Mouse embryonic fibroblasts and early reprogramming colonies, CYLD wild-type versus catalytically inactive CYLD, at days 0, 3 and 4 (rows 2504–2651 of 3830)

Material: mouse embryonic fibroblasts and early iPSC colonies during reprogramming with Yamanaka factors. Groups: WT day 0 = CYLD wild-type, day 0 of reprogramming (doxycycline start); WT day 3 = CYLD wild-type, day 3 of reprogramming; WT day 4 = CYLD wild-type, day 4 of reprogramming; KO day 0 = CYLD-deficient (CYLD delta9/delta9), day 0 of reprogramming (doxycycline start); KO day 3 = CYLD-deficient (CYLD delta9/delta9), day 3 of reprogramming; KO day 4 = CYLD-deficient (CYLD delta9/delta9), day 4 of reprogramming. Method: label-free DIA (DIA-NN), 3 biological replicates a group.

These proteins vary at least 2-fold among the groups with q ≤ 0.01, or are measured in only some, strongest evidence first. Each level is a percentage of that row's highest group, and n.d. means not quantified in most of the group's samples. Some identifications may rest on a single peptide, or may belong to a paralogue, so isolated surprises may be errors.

CAAX prenyl protease 1 homolog (Zmpste24) [Q80W54]: WT day 0 = 43, WT day 3 = 50, WT day 4 = 49, KO day 0 = 80, KO day 3 = 86, KO day 4 = 100; Islet cell autoantigen 1 (Ica1) [P97411]: WT day 0 = 37, WT day 3 = 77, WT day 4 = 100, KO day 0 = n.d., KO day 3 = 43, KO day 4 = 56; Inorganic pyrophosphatase 2, mitochondrial (Ppa2) [Q91VM9]: WT day 0 = 49, WT day 3 = 69, WT day 4 = 70, KO day 0 = 70, KO day 3 = 89, KO day 4 = 100; 4-aminobutyrate aminotransferase, mitochondrial (Abat) [P61922]: WT day 0 = 100, WT day 3 = n.d., WT day 4 = n.d., KO day 0 = 79, KO day 3 = 42, KO day 4 = 35; Citramalyl-CoA lyase, mitochondrial (Clybl) [Q8R4N0]: WT day 0 = 100, WT day 3 = 22, WT day 4 = 31, KO day 0 = 79, KO day 3 = 58, KO day 4 = 45; Mitochondrial outer membrane protein SLC25A46 (Slc25a46) [Q9CQS4]: WT day 0 = 60, WT day 3 = 41, WT day 4 = 46, KO day 0 = 100, KO day 3 = 77, KO day 4 = 68; Mitochondrial mRNA pseudouridine synthase Rpusd3 (Rpusd3) [Q14AI6]: WT day 0 = 36, WT day 3 = 50, WT day 4 = 48, KO day 0 = 62, KO day 3 = 81, KO day 4 = 100; Lipase maturation factor 2 (Lmf2) [Q8C3X8]: WT day 0 = 93, WT day 3 = 46, WT day 4 = 47, KO day 0 = 100, KO day 3 = 63, KO day 4 = 68; Lysine-specific demethylase 3A (Kdm3a) [Q6PCM1]: WT day 0 = 45, WT day 3 = 100, WT day 4 = 97, KO day 0 = 41, KO day 3 = 74, KO day 4 = 74; Iron-responsive element-binding protein 2 (Ireb2) [Q811J3]: WT day 0 = 85, WT day 3 = 75, WT day 4 = 100, KO day 0 = n.d., KO day 3 = 25, KO day 4 = n.d.; Isocitrate dehydrogenase [NADP], mitochondrial (Idh2) [P54071]: WT day 0 = 48, WT day 3 = 63, WT day 4 = 53, KO day 0 = 71, KO day 3 = 96, KO day 4 = 100; Holocytochrome c-type synthase (Hccs) [P53702]: WT day 0 = 44, WT day 3 = 51, WT day 4 = 56, KO day 0 = 86, KO day 3 = 100, KO day 4 = 86; mRNA export factor GLE1 (Gle1) [Q8R322]: WT day 0 = 42, WT day 3 = 44, WT day 4 = 43, KO day 0 = 85, KO day 3 = 79, KO day 4 = 100; Epithelial membrane protein 2 (Emp2) [O88662]: WT day 0 = 61, WT day 3 = 30, WT day 4 = 52, KO day 0 = 100, KO day 3 = 75, KO day 4 = 41; Peroxisomal membrane protein PMP34 (Slc25a17) [O70579]: WT day 0 = 51, WT day 3 = 41, WT day 4 = 50, KO day 0 = 90, KO day 3 = 97, KO day 4 = 100; DNA repair nuclease/redox regulator APEX1 (Apex1) [P28352]: WT day 0 = 74, WT day 3 = 89, WT day 4 = 100, KO day 0 = 60, KO day 3 = 54, KO day 4 = 48; Zinc transporter ZIP6 (Slc39a6) [Q8C145]: WT day 0 = 62, WT day 3 = 43, WT day 4 = 46, KO day 0 = 100, KO day 3 = 61, KO day 4 = 68; Tricarboxylate transport protein, mitochondrial (Slc25a1) [Q8JZU2]: WT day 0 = 54, WT day 3 = 36, WT day 4 = 33, KO day 0 = 97, KO day 3 = 100, KO day 4 = 71; Nuclear factor of activated T-cells 5 (Nfat5) [Q9WV30]: WT day 0 = 100, WT day 3 = 51, WT day 4 = 71, KO day 0 = 75, KO day 3 = 40, KO day 4 = 39; Guanine nucleotide-binding protein G(I)/G(S)/G(O) subunit gamma-5 (Gng5) [Q80SZ7]: WT day 0 = 100, WT day 3 = 55, WT day 4 = 32, KO day 0 = 50, KO day 3 = 61, KO day 4 = 44; Switch-associated protein 70 (Swap70) [Q6A028]: WT day 0 = 61, WT day 3 = 100, WT day 4 = 92, KO day 0 = 39, KO day 3 = 44, KO day 4 = 49; Ubiquitin-like modifier-activating enzyme 6 (Uba6) [Q8C7R4]: WT day 0 = 73, WT day 3 = 90, WT day 4 = 100, KO day 0 = 40, KO day 3 = 73, KO day 4 = 70; Receptor-type tyrosine-protein phosphatase alpha (Ptpra) [P18052]: WT day 0 = 82, WT day 3 = 48, WT day 4 = 49, KO day 0 = 100, KO day 3 = 61, KO day 4 = 51; Oligoribonuclease, mitochondrial (Rexo2) [Q9D8S4]: WT day 0 = 81, WT day 3 = 100, WT day 4 = 96, KO day 0 = 61, KO day 3 = 54, KO day 4 = 47; Receptor-type tyrosine-protein phosphatase kappa (Ptprk) [P35822]: WT day 0 = 79, WT day 3 = 39, WT day 4 = 59, KO day 0 = 100, KO day 3 = 36, KO day 4 = 49; G patch domain-containing protein 8 (Gpatch8) [A2A6A1]: WT day 0 = 100, WT day 3 = 69, WT day 4 = 66, KO day 0 = 78, KO day 3 = 41, KO day 4 = 40; Large ribosomal subunit protein mL51 (Mrpl51) [Q9CPY1]: WT day 0 = 35, WT day 3 = 73, WT day 4 = 54, KO day 0 = 53, KO day 3 = 77, KO day 4 = 100.
PDZ and LIM domain protein 1 (Pdlim1) [O70400]: WT day 0 = 76, WT day 3 = 89, WT day 4 = 100, KO day 0 = 52, KO day 3 = 55, KO day 4 = 44; RNA guanine-N7 methyltransferase activating subunit (Ramac) [Q9CQY2]: WT day 0 = 39, WT day 3 = 81, WT day 4 = 72, KO day 0 = 35, KO day 3 = 100, KO day 4 = 97; Carnitine O-acetyltransferase (Crat) [P47934]: WT day 0 = 60, WT day 3 = 36, WT day 4 = 44, KO day 0 = 100, KO day 3 = 65, KO day 4 = 60; E3 ubiquitin-protein ligase RNF8 (Rnf8) [Q8VC56]: WT day 0 = n.d., WT day 3 = 100, WT day 4 = 36, KO day 0 = n.d., KO day 3 = 43, KO day 4 = 53; Zyxin (Zyx) [Q62523]: WT day 0 = 100, WT day 3 = 33, WT day 4 = 39, KO day 0 = 62, KO day 3 = 55, KO day 4 = 37; Ubiquitin-conjugating enzyme E2 Q1 (Ube2q1) [Q7TSS2]: WT day 0 = 84, WT day 3 = 81, WT day 4 = 100, KO day 0 = 43, KO day 3 = 58, KO day 4 = 64; Retinoblastoma-associated protein (Rb1) [P13405]: WT day 0 = 52, WT day 3 = 100, WT day 4 = 98, KO day 0 = 47, KO day 3 = 82, KO day 4 = 96; Cadherin-13 (Cdh13) [Q9WTR5]: WT day 0 = 61, WT day 3 = 37, WT day 4 = 39, KO day 0 = 94, KO day 3 = 100, KO day 4 = 87; Acidic leucine-rich nuclear phosphoprotein 32 family member B (Anp32b) [Q9EST5]: WT day 0 = 37, WT day 3 = 100, WT day 4 = 95, KO day 0 = 38, KO day 3 = 53, KO day 4 = 54; Splicing factor ESS-2 homolog (Ess2) [O70279]: WT day 0 = 100, WT day 3 = 58, WT day 4 = 42, KO day 0 = 40, KO day 3 = 26, KO day 4 = 74; Nucleolar protein 9 (Nop9) [Q8BMC4]: WT day 0 = 47, WT day 3 = 65, WT day 4 = 66, KO day 0 = 46, KO day 3 = 80, KO day 4 = 100; E3 ubiquitin-protein ligase HECTD1 (Hectd1) [Q69ZR2]: WT day 0 = 100, WT day 3 = 79, WT day 4 = 87, KO day 0 = 46, KO day 3 = 50, KO day 4 = 54; 18S rRNA (guanine-N(7))-methyltransferase (Bud23) [Q9CY21]: WT day 0 = 64, WT day 3 = 96, WT day 4 = 100, KO day 0 = 43, KO day 3 = 61, KO day 4 = 63; Lysosomal acid phosphatase (Acp2) [P24638]: WT day 0 = 100, WT day 3 = 28, WT day 4 = 38, KO day 0 = 44, KO day 3 = 36, KO day 4 = 30; Exostosin-2 (Ext2) [P70428]: WT day 0 = 98, WT day 3 = 39, WT day 4 = 52, KO day 0 = 100, KO day 3 = 66, KO day 4 = 74; Ragulator complex protein LAMTOR5 (Lamtor5) [Q9D1L9]: WT day 0 = n.d., WT day 3 = 53, WT day 4 = 34, KO day 0 = 100, KO day 3 = 73, KO day 4 = 67; Cytoplasmic protein NCK2 (Nck2) [O55033]: WT day 0 = 58, WT day 3 = 95, WT day 4 = 100, KO day 0 = 46, KO day 3 = 79, KO day 4 = 78; Peroxisomal leader peptide-processing protease (Tysnd1) [Q9DBA6]: WT day 0 = 38, WT day 3 = 59, WT day 4 = 50, KO day 0 = 85, KO day 3 = 84, KO day 4 = 100; Transcription termination factor 2 (Ttf2) [Q5NC05]: WT day 0 = 79, WT day 3 = 100, WT day 4 = 81, KO day 0 = 39, KO day 3 = 57, KO day 4 = 68; Alkyldihydroxyacetonephosphate synthase, peroxisomal (Agps) [Q8C0I1]: WT day 0 = 83, WT day 3 = 38, WT day 4 = 46, KO day 0 = 100, KO day 3 = 60, KO day 4 = 66; Receptor-binding cancer antigen expressed on SiSo cells (Ebag9) [Q9D0V7]: WT day 0 = 84, WT day 3 = 33, WT day 4 = 38, KO day 0 = 100, KO day 3 = 49, KO day 4 = 54; Peroxisomal N(1)-acetyl-spermine/spermidine oxidase (Paox) [Q8C0L6]: WT day 0 = 34, WT day 3 = 83, WT day 4 = 100, KO day 0 = 27, KO day 3 = 40, KO day 4 = 43; Stalled ribosome sensor GCN1 (Gcn1) [E9PVA8]: WT day 0 = 86, WT day 3 = 99, WT day 4 = 100, KO day 0 = 50, KO day 3 = 67, KO day 4 = 69; Ribosome biogenesis protein BOP1 (Bop1) [P97452]: WT day 0 = 48, WT day 3 = 63, WT day 4 = 59, KO day 0 = 50, KO day 3 = 93, KO day 4 = 100; Anthrax toxin receptor 1 (Antxr1) [Q9CZ52]: WT day 0 = 64, WT day 3 = 36, WT day 4 = 41, KO day 0 = 100, KO day 3 = 67, KO day 4 = 47; Protein VAC14 homolog (Vac14) [Q80WQ2]: WT day 0 = 61, WT day 3 = 97, WT day 4 = 100, KO day 0 = 45, KO day 3 = 78, KO day 4 = 74; Echinoderm microtubule-associated protein-like 3 (Eml3) [Q8VC03]: WT day 0 = 80, WT day 3 = 100, WT day 4 = 93, KO day 0 = n.d., KO day 3 = 31, KO day 4 = 44.
Cysteine-rich PDZ-binding protein (Cript) [O70333]: WT day 0 = 85, WT day 3 = 92, WT day 4 = 100, KO day 0 = 40, KO day 3 = 50, KO day 4 = 52; Telomerase RNA component interacting RNase (Trir) [Q9D735]: WT day 0 = 77, WT day 3 = 100, WT day 4 = 95, KO day 0 = 54, KO day 3 = 45, KO day 4 = 47; Adenylate kinase isoenzyme 5 (Ak5) [Q920P5]: WT day 0 = 76, WT day 3 = 100, WT day 4 = 76, KO day 0 = n.d., KO day 3 = 59, KO day 4 = 49; Mitotic checkpoint serine/threonine-protein kinase BUB1 beta (Bub1b) [Q9Z1S0]: WT day 0 = 96, WT day 3 = 100, WT day 4 = 79, KO day 0 = 32, KO day 3 = 43, KO day 4 = 61; Gem-associated protein 5 (Gemin5) [Q8BX17]: WT day 0 = 64, WT day 3 = 96, WT day 4 = 100, KO day 0 = 50, KO day 3 = 76, KO day 4 = 85; Swi5-dependent recombination DNA repair protein 1 homolog (Sfr1) [Q8BP27]: WT day 0 = 100, WT day 3 = 96, WT day 4 = 97, KO day 0 = 44, KO day 3 = 62, KO day 4 = 66; Thiamine transporter 1 (Slc19a2) [Q9EQN9]: WT day 0 = 31, WT day 3 = 40, WT day 4 = 47, KO day 0 = 100, KO day 3 = 67, KO day 4 = 91; Autophagy-related protein 2 homolog B (Atg2b) [Q80XK6]: WT day 0 = 43, WT day 3 = 100, WT day 4 = 92, KO day 0 = 38, KO day 3 = 79, KO day 4 = 77; Ubiquitin-like protein 4A (Ubl4a) [P21126]: WT day 0 = 96, WT day 3 = 100, WT day 4 = 90, KO day 0 = 44, KO day 3 = 42, KO day 4 = 45; Protein Shroom2 (Shroom2) [A2ALU4]: WT day 0 = 53, WT day 3 = 76, WT day 4 = 100, KO day 0 = 72, KO day 3 = 38, KO day 4 = 44; WD repeat and FYVE domain-containing protein 1 (Wdfy1) [E9Q4P1]: WT day 0 = 70, WT day 3 = 42, WT day 4 = 54, KO day 0 = 100, KO day 3 = 81, KO day 4 = 63; NADH dehydrogenase [ubiquinone] flavoprotein 1, mitochondrial (Ndufv1) [Q91YT0]: WT day 0 = 85, WT day 3 = 47, WT day 4 = 52, KO day 0 = 100, KO day 3 = 82, KO day 4 = 83; Small ubiquitin-related modifier 2 (Sumo2/Sumo3) [P61957]: WT day 0 = 30, WT day 3 = 100, WT day 4 = 74, KO day 0 = 26, KO day 3 = 41, KO day 4 = 30; DNA replication ATP-dependent helicase/nuclease DNA2 (Dna2/Upf1) [Q6ZQJ5]: WT day 0 = 36, WT day 3 = 100, WT day 4 = 96, KO day 0 = 47, KO day 3 = 87, KO day 4 = 75; General transcription factor 3C polypeptide 2 (Gtf3c2) [Q8BL74]: WT day 0 = 30, WT day 3 = 56, WT day 4 = 56, KO day 0 = 57, KO day 3 = 88, KO day 4 = 100; MTRF1L release factor glutamine methyltransferase (Hemk1) [Q921L7]: WT day 0 = n.d., WT day 3 = 84, WT day 4 = 23, KO day 0 = 49, KO day 3 = 81, KO day 4 = 100; Hydroxymethylglutaryl-CoA lyase, mitochondrial (Hmgcl) [P38060]: WT day 0 = 51, WT day 3 = 35, WT day 4 = 34, KO day 0 = 100, KO day 3 = 86, KO day 4 = 74; HEAT repeat-containing protein 6 (Heatr6) [Q6P1G0]: WT day 0 = 64, WT day 3 = 85, WT day 4 = 100, KO day 0 = 42, KO day 3 = 74, KO day 4 = 84; 2,4-dienoyl-CoA reductase [(3E)-enoyl-CoA-producing], mitochondrial (Decr1) [Q9CQ62]: WT day 0 = 48, WT day 3 = 51, WT day 4 = 52, KO day 0 = 100, KO day 3 = 84, KO day 4 = 70; Guanine nucleotide-binding protein G(s) subunit alpha isoforms XLas (Gnas) [Q6R0H7]: WT day 0 = 61, WT day 3 = 47, WT day 4 = 43, KO day 0 = 100, KO day 3 = 74, KO day 4 = 78; Transportin-1 (Tnpo1) [Q8BFY9]: WT day 0 = 60, WT day 3 = 100, WT day 4 = 94, KO day 0 = 48, KO day 3 = 61, KO day 4 = 68; Erlin-2 (Erlin2) [Q8BFZ9]: WT day 0 = 66, WT day 3 = 37, WT day 4 = 47, KO day 0 = 100, KO day 3 = 79, KO day 4 = 80; Palmitoyltransferase ZDHHC13 (Zdhhc13) [Q9CWU2]: WT day 0 = 69, WT day 3 = 52, WT day 4 = 44, KO day 0 = 80, KO day 3 = 100, KO day 4 = 91; Trafficking protein particle complex subunit 5 (Trappc5) [Q9CQA1]: WT day 0 = 22, WT day 3 = 100, WT day 4 = 88, KO day 0 = 50, KO day 3 = 70, KO day 4 = 70; EGF domain-specific O-linked N-acetylglucosamine transferase (Eogt) [Q8BYW9]: WT day 0 = 67, WT day 3 = 39, WT day 4 = 39, KO day 0 = 100, KO day 3 = 72, KO day 4 = 57; Protein phosphatase 1G (Ppm1g) [Q61074]: WT day 0 = 48, WT day 3 = 100, WT day 4 = 88, KO day 0 = 42, KO day 3 = 47, KO day 4 = 50; Annexin A11 (Anxa11) [P97384]: WT day 0 = 57, WT day 3 = 58, WT day 4 = 100, KO day 0 = 90, KO day 3 = 45, KO day 4 = 49.
WD repeat-containing protein 18 (Wdr18) [Q4VBE8]: WT day 0 = 47, WT day 3 = 54, WT day 4 = 62, KO day 0 = 70, KO day 3 = 96, KO day 4 = 100; Zinc finger protein 48 (Znf48) [Q3US17]: WT day 0 = 39, WT day 3 = 79, WT day 4 = 69, KO day 0 = 59, KO day 3 = 90, KO day 4 = 100; Protein WWC2 (Wwc2) [Q6NXJ0]: WT day 0 = 100, WT day 3 = 57, WT day 4 = 57, KO day 0 = 44, KO day 3 = 39, KO day 4 = 40; Cytochrome c oxidase subunit 5B, mitochondrial (Cox5b) [P19536]: WT day 0 = 42, WT day 3 = 33, WT day 4 = 33, KO day 0 = 100, KO day 3 = 79, KO day 4 = 65; Glycosyltransferase 8 domain-containing protein 1 (Glt8d1) [Q6NSU3]: WT day 0 = 75, WT day 3 = 42, WT day 4 = 39, KO day 0 = 100, KO day 3 = 52, KO day 4 = 60; Acylglycerol kinase, mitochondrial (Agk) [Q9ESW4]: WT day 0 = 44, WT day 3 = 60, WT day 4 = 57, KO day 0 = 61, KO day 3 = 87, KO day 4 = 100; CTD nuclear envelope phosphatase 1 (Ctdnep1) [Q3TP92]: WT day 0 = 75, WT day 3 = 39, WT day 4 = 51, KO day 0 = 100, KO day 3 = 58, KO day 4 = 66; Methyltransferase-like 26 (Mettl26) [Q9DCS2]: WT day 0 = 40, WT day 3 = 94, WT day 4 = 100, KO day 0 = n.d., KO day 3 = 53, KO day 4 = 50; DDRGK domain-containing protein 1 (Ddrgk1) [Q80WW9]: WT day 0 = 40, WT day 3 = 46, WT day 4 = 46, KO day 0 = 100, KO day 3 = 56, KO day 4 = 61; UPF0688 protein C1orf174 homolog (Q80WR5): WT day 0 = 56, WT day 3 = 100, WT day 4 = 93, KO day 0 = 39, KO day 3 = 76, KO day 4 = 83; FAD-linked sulfhydryl oxidase ALR (Gfer) [P56213]: WT day 0 = 75, WT day 3 = 42, WT day 4 = 44, KO day 0 = 100, KO day 3 = 83, KO day 4 = 71; Charged multivesicular body protein 5 (Chmp5) [Q9D7S9]: WT day 0 = 84, WT day 3 = 100, WT day 4 = 92, KO day 0 = 53, KO day 3 = 45, KO day 4 = 48; Putative divalent cation/proton antiporter TMEM165 (Tmem165) [P52875]: WT day 0 = 69, WT day 3 = 37, WT day 4 = 53, KO day 0 = 100, KO day 3 = 78, KO day 4 = 72; Charged multivesicular body protein 2a (Chmp2a) [Q9DB34]: WT day 0 = 50, WT day 3 = 84, WT day 4 = 100, KO day 0 = 51, KO day 3 = 64, KO day 4 = 69; ER membrane protein complex subunit 3 (Emc3) [Q99KI3]: WT day 0 = 43, WT day 3 = 48, WT day 4 = 41, KO day 0 = 79, KO day 3 = 82, KO day 4 = 100; Pachytene checkpoint protein 2 homolog (Trip13) [Q3UA06]: WT day 0 = 67, WT day 3 = 100, WT day 4 = 78, KO day 0 = 34, KO day 3 = 51, KO day 4 = 76; 28S rRNA (cytosine-C(5))-methyltransferase (Nop2) [Q922K7]: WT day 0 = 48, WT day 3 = 55, WT day 4 = 49, KO day 0 = 60, KO day 3 = 82, KO day 4 = 100; DNA-directed RNA polymerase I subunit RPA43 (Polr1f) [Q78WZ7]: WT day 0 = 45, WT day 3 = 46, WT day 4 = 46, KO day 0 = 59, KO day 3 = 94, KO day 4 = 100; Beta-1,4-galactosyltransferase 1 (B4galt1) [P15535]: WT day 0 = 75, WT day 3 = 36, WT day 4 = 48, KO day 0 = 100, KO day 3 = 55, KO day 4 = 72; Mitochondrial peptide methionine sulfoxide reductase (Msra) [Q9D6Y7]: WT day 0 = 100, WT day 3 = 57, WT day 4 = 59, KO day 0 = 62, KO day 3 = 38, KO day 4 = 37; BCL2/adenovirus E1B 19 kDa protein-interacting protein 2 (Bnip2) [O54940]: WT day 0 = 100, WT day 3 = 51, WT day 4 = 56, KO day 0 = 42, KO day 3 = 41, KO day 4 = 41; Lanosterol synthase (Lss) [Q8BLN5]: WT day 0 = 59, WT day 3 = 41, WT day 4 = 39, KO day 0 = 100, KO day 3 = 54, KO day 4 = 51; Dual specificity protein kinase CLK3 (Clk3) [O35492]: WT day 0 = 40, WT day 3 = 61, WT day 4 = 52, KO day 0 = 65, KO day 3 = 80, KO day 4 = 100; 26S proteasome regulatory subunit 6B (Psmc4/Psmc1/Psmc5) [P54775]: WT day 0 = 27, WT day 3 = 100, WT day 4 = 68, KO day 0 = 39, KO day 3 = 73, KO day 4 = 53; D-beta-hydroxybutyrate dehydrogenase, mitochondrial (Bdh1) [Q80XN0]: WT day 0 = 40, WT day 3 = 56, WT day 4 = 80, KO day 0 = 60, KO day 3 = 100, KO day 4 = 83; Pre-mRNA-splicing factor SPF27 (Bcas2) [Q9D287]: WT day 0 = 22, WT day 3 = 72, WT day 4 = 80, KO day 0 = 70, KO day 3 = 91, KO day 4 = 100; Alpha-parvin (Parva) [Q9EPC1]: WT day 0 = 100, WT day 3 = 66, WT day 4 = 85, KO day 0 = 65, KO day 3 = 55, KO day 4 = 40.
Anoctamin-6 (Ano6) [Q6P9J9]: WT day 0 = 90, WT day 3 = 48, WT day 4 = 53, KO day 0 = 100, KO day 3 = 76, KO day 4 = 71; Protein FAM210A (Fam210a) [Q8BGY7]: WT day 0 = 46, WT day 3 = 43, WT day 4 = 49, KO day 0 = 55, KO day 3 = 100, KO day 4 = 96; Elongation factor 1-alpha 1 (Eef1a1) [P10126]: WT day 0 = 73, WT day 3 = 100, WT day 4 = 97, KO day 0 = 46, KO day 3 = 69, KO day 4 = 67; Protein unc-119 homolog A (Unc119) [Q9Z2R6]: WT day 0 = 82, WT day 3 = 33, WT day 4 = 36, KO day 0 = 22, KO day 3 = 51, KO day 4 = 100; Centromere protein V (Cenpv) [Q9CXS4]: WT day 0 = 66, WT day 3 = 52, WT day 4 = 50, KO day 0 = 100, KO day 3 = 100, KO day 4 = 100; NK-tumor recognition protein (Nktr) [P30415]: WT day 0 = 60, WT day 3 = 48, WT day 4 = 42, KO day 0 = 100, KO day 3 = 44, KO day 4 = 38; Tubulin alpha-1C chain (Tuba1c) [P68373]: WT day 0 = 34, WT day 3 = 82, WT day 4 = 100, KO day 0 = 34, KO day 3 = 69, KO day 4 = 67; All-trans retinoic acid-induced differentiation factor (Atraid) [Q6PGD0]: WT day 0 = 58, WT day 3 = 28, WT day 4 = 41, KO day 0 = 100, KO day 3 = 80, KO day 4 = 45; Transmembrane emp24 domain-containing protein 4 (Tmed4/Tmed9) [Q8R1V4]: WT day 0 = 69, WT day 3 = 37, WT day 4 = 48, KO day 0 = 100, KO day 3 = 93, KO day 4 = 82; Rho guanine nucleotide exchange factor 7 (Arhgef7) [Q9ES28]: WT day 0 = 63, WT day 3 = 88, WT day 4 = 100, KO day 0 = 48, KO day 3 = 70, KO day 4 = 64; Growth factor receptor-bound protein 2 (Grb2) [Q60631]: WT day 0 = 82, WT day 3 = 100, WT day 4 = 100, KO day 0 = 69, KO day 3 = 64, KO day 4 = 50; RNA-binding protein 3 (Rbm3) [O89086]: WT day 0 = 75, WT day 3 = 87, WT day 4 = 100, KO day 0 = 74, KO day 3 = 53, KO day 4 = 47; Fibrillin-2 (Fbn2) [Q61555]: WT day 0 = 61, WT day 3 = 21, WT day 4 = 27, KO day 0 = 56, KO day 3 = 100, KO day 4 = 61; Histone deacetylase 7 (Hdac7) [Q8C2B3]: WT day 0 = 59, WT day 3 = 40, WT day 4 = 46, KO day 0 = 100, KO day 3 = 38, KO day 4 = n.d.; Proto-oncogene tyrosine-protein kinase Src (Src) [P05480]: WT day 0 = 100, WT day 3 = 45, WT day 4 = 61, KO day 0 = 98, KO day 3 = 52, KO day 4 = 40; Medium-chain specific acyl-CoA dehydrogenase, mitochondrial (Acadm) [P45952]: WT day 0 = 76, WT day 3 = 44, WT day 4 = 49, KO day 0 = 100, KO day 3 = 85, KO day 4 = 89; Dolichyl-diphosphooligosaccharide--protein glycosyltransferase 48 kDa subunit (Ddost) [O54734]: WT day 0 = 53, WT day 3 = 44, WT day 4 = 46, KO day 0 = 100, KO day 3 = 100, KO day 4 = 82; Protein Noxp20 (Fam114a1) [Q9D281]: WT day 0 = 100, WT day 3 = 68, WT day 4 = 96, KO day 0 = 63, KO day 3 = 56, KO day 4 = 39; N-acetyltaurine hydrolase (Pter) [Q60866]: WT day 0 = 58, WT day 3 = 98, WT day 4 = 100, KO day 0 = 40, KO day 3 = 56, KO day 4 = 59; Exportin-1 (Xpo1) [Q6P5F9]: WT day 0 = 50, WT day 3 = 100, WT day 4 = 89, KO day 0 = 44, KO day 3 = 53, KO day 4 = 46; Syndecan-1 (Sdc1) [P18828]: WT day 0 = 48, WT day 3 = 38, WT day 4 = 44, KO day 0 = 100, KO day 3 = 73, KO day 4 = 80; E3 ubiquitin-protein ligase ZNF598 (Znf598) [Q80YR4]: WT day 0 = 73, WT day 3 = 87, WT day 4 = 100, KO day 0 = 47, KO day 3 = 44, KO day 4 = 48; Glypican-6 (Gpc6) [Q9R087]: WT day 0 = 68, WT day 3 = 39, WT day 4 = 44, KO day 0 = 100, KO day 3 = 84, KO day 4 = 67; Sarcolemmal membrane-associated protein (Slmap) [Q3URD3]: WT day 0 = 61, WT day 3 = 46, WT day 4 = 44, KO day 0 = 100, KO day 3 = 71, KO day 4 = 67; Anion exchange protein 2 (Slc4a2) [P13808]: WT day 0 = 82, WT day 3 = 41, WT day 4 = 52, KO day 0 = 100, KO day 3 = 65, KO day 4 = 74; Zinc finger protein 292 (Zfp292) [Q9Z2U2]: WT day 0 = 41, WT day 3 = 36, WT day 4 = 34, KO day 0 = 44, KO day 3 = 47, KO day 4 = 100; V-type proton ATPase subunit a (Tcirg1) [Q9JHF5]: WT day 0 = 53, WT day 3 = 44, WT day 4 = 51, KO day 0 = 93, KO day 3 = 100, KO day 4 = 73.
Major vault protein (Mvp) [Q9EQK5]: WT day 0 = 82, WT day 3 = 43, WT day 4 = 71, KO day 0 = 100, KO day 3 = 75, KO day 4 = 52; Isocitrate dehydrogenase (Idh3b) [Q91VA7]: WT day 0 = 45, WT day 3 = 49, WT day 4 = 63, KO day 0 = 74, KO day 3 = 100, KO day 4 = 98; Protein phosphatase 1 regulatory subunit 7 (Ppp1r7) [Q3UM45]: WT day 0 = 70, WT day 3 = 89, WT day 4 = 100, KO day 0 = 48, KO day 3 = 47, KO day 4 = 46; ATP-binding cassette sub-family F member 1 (Abcf1) [Q6P542]: WT day 0 = 62, WT day 3 = 100, WT day 4 = 98, KO day 0 = 49, KO day 3 = 72, KO day 4 = 83; Rabenosyn-5 (Rbsn) [Q80Y56]: WT day 0 = 100, WT day 3 = 50, WT day 4 = 46, KO day 0 = 27, KO day 3 = 27, KO day 4 = 31; Citrate synthase, mitochondrial (Cs) [Q9CZU6]: WT day 0 = 45, WT day 3 = 45, WT day 4 = 58, KO day 0 = 76, KO day 3 = 100, KO day 4 = 90; Sentrin-specific protease 7 (Senp7) [Q8BUH8]: WT day 0 = 68, WT day 3 = 37, WT day 4 = 43, KO day 0 = 100, KO day 3 = 59, KO day 4 = 58; Thioredoxin (Txn) [P10639]: WT day 0 = 34, WT day 3 = 100, WT day 4 = 99, KO day 0 = 29, KO day 3 = 49, KO day 4 = 33; Endoplasmic reticulum-Golgi intermediate compartment protein 1 (Ergic1) [Q9DC16]: WT day 0 = 100, WT day 3 = 41, WT day 4 = 50, KO day 0 = 95, KO day 3 = 86, KO day 4 = 76; Secreted phosphoprotein 24 (Spp2) [Q8K1I3]: WT day 0 = 76, WT day 3 = 65, WT day 4 = 100, KO day 0 = 87, KO day 3 = 39, KO day 4 = 39; Dystrobrevin beta (Dtnb) [O70585]: WT day 0 = 24, WT day 3 = 45, WT day 4 = 43, KO day 0 = 52, KO day 3 = 66, KO day 4 = 100; Annexin A10 (Anxa10) [Q9QZ10]: WT day 0 = n.d., WT day 3 = 74, WT day 4 = 100, KO day 0 = n.d., KO day 3 = n.d., KO day 4 = 27; Glutamyl-tRNA(Gln) amidotransferase subunit A, mitochondrial (Qrsl1) [Q9CZN8]: WT day 0 = 43, WT day 3 = 77, WT day 4 = 65, KO day 0 = 66, KO day 3 = 100, KO day 4 = 96.